Lipid mediators released by wild-type and Agmo-knockout mouse bone marrow-derived macrophages under resting, calcium ionophore and S. aureus-conditioned medium conditions

Bone marrow-derived macrophages from female and male wild-type or Agmo knockout mice were incubated in calcium-containing buffer alone, with Staphylococcus aureus-conditioned medium, or briefly with the calcium ionophore A23187. Polyunsaturated fatty acids and their oxygenated products were then measured in the supernatants by targeted LC-MS/MS. AGMO (alkylglycerol monooxygenase) is the only known enzyme that cleaves alkylglycerol ether lipids, which often carry arachidonic acid and other polyunsaturated fatty acids at the sn-2 position. The study polarized macrophages to M0, M1 or M2 states, but the phenotype of each group is not specified here.

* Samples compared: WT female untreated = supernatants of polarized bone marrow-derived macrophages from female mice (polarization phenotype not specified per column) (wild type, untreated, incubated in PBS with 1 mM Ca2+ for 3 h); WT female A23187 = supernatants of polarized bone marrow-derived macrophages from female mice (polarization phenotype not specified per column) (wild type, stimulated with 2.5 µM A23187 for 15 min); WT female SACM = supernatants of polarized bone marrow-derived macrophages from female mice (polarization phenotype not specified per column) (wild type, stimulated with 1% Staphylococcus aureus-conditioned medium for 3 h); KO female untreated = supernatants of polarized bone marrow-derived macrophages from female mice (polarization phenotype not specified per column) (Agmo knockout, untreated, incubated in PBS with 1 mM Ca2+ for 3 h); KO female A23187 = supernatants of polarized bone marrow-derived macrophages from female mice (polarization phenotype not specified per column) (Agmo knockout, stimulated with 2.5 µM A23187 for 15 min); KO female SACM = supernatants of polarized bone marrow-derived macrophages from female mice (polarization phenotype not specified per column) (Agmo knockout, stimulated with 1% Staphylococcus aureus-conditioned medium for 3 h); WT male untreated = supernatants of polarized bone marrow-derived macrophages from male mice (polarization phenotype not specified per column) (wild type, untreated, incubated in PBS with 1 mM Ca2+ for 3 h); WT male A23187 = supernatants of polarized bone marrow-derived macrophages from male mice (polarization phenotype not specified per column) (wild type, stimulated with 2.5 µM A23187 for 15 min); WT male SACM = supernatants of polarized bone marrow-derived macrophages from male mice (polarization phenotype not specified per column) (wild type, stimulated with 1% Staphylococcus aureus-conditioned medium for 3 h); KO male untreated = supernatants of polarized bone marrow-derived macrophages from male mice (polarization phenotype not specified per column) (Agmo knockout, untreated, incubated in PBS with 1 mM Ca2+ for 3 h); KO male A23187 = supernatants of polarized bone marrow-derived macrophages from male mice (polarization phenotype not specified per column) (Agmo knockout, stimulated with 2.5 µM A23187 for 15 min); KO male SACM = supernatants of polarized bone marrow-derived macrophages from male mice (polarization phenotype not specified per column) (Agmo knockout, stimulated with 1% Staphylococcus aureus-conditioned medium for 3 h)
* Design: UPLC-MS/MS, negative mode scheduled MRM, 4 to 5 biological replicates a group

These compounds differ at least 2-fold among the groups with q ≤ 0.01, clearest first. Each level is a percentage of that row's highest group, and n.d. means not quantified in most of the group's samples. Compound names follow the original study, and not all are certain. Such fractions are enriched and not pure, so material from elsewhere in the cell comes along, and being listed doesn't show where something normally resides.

| Molecule | WT female untreated | WT female A23187 | WT female SACM | KO female untreated | KO female A23187 | KO female SACM | WT male untreated | WT male A23187 | WT male SACM | KO male untreated | KO male A23187 | KO male SACM |
| --- | --- | --- | --- | --- | --- | --- | --- | --- | --- | --- | --- | --- |
| Docosapentaenoic acid | 3 | 4 | 100 | 5 | 7 | 61 | 2 | 4 | 87 | 1 | 4 | 72 |
| DHA | 4 | 5 | 100 | 6 | 8 | 67 | 2 | 4 | 71 | 2 | 5 | 78 |
| Arachidonic acid | 4 | 5 | 100 | 5 | 10 | 80 | 3 | 9 | 74 | 4 | 6 | 73 |
| EPA | 4 | 6 | 100 | 8 | 11 | 60 | 2 | 4 | 76 | 2 | 5 | 79 |
| TXB2 | 7 | 14 | 100 | 14 | 29 | 91 | 2 | 5 | 59 | 4 | 6 | 64 |
| 4-HDHA (tentative) | 15 | 19 | 100 | 22 | 28 | 75 | 12 | 14 | 79 | 17 | 10 | 98 |
| 11-HETE | 14 | 18 | 88 | 25 | 39 | 100 | 7 | 9 | 71 | 7 | 8 | 57 |
| PGF2alpha | 16 | 29 | 100 | 22 | 36 | 86 | 18 | 21 | 93 | 25 | 18 | 98 |
| 5-HEPE | 28 | 28 | 100 | 34 | 34 | 52 | 19 | 21 | 70 | 18 | 28 | 70 |
| 12-HEPE | 34 | 31 | 100 | 28 | 27 | 54 | 33 | 37 | 87 | 33 | 38 | 88 |
| 12-HETE | 15 | 18 | 78 | 14 | 16 | 62 | 73 | 54 | 90 | 61 | 26 | 100 |
| 15-Keto-PGE2 | 13 | 21 | 100 | 18 | 32 | 84 | 22 | 29 | 43 | 8 | 12 | 67 |
| PGE2 | 17 | 26 | 83 | 28 | 44 | 100 | 17 | 36 | 53 | 17 | 9 | 56 |
| 15-HETE | 15 | 18 | 100 | 21 | 33 | 94 | 21 | 24 | 66 | 21 | 19 | 67 |
| 11-HEPE | 35 | 41 | 90 | 46 | 57 | 83 | 24 | 34 | 82 | 30 | 47 | 100 |
| 7-HDHA (tentative) | 34 | 36 | 95 | 37 | 33 | 63 | 44 | 38 | 96 | 37 | 30 | 100 |
| 15-HEPE | 41 | 42 | 100 | 49 | 55 | 76 | 30 | 45 | 88 | 35 | 36 | 86 |
| PGE1 | 19 | 27 | 79 | 19 | 30 | 58 | 21 | 26 | 74 | 29 | 21 | 100 |

In every sex and genotype, the groups given S. aureus-conditioned medium had the highest levels of free docosapentaenoic acid, DHA, arachidonic acid and EPA and of most cyclooxygenase products, such as TXB2, PGE2 and PGF2alpha. The 15-minute A23187 pulse changed these only modestly. 12-HETE stands apart: its levels were relatively high in the male groups even without stimulation.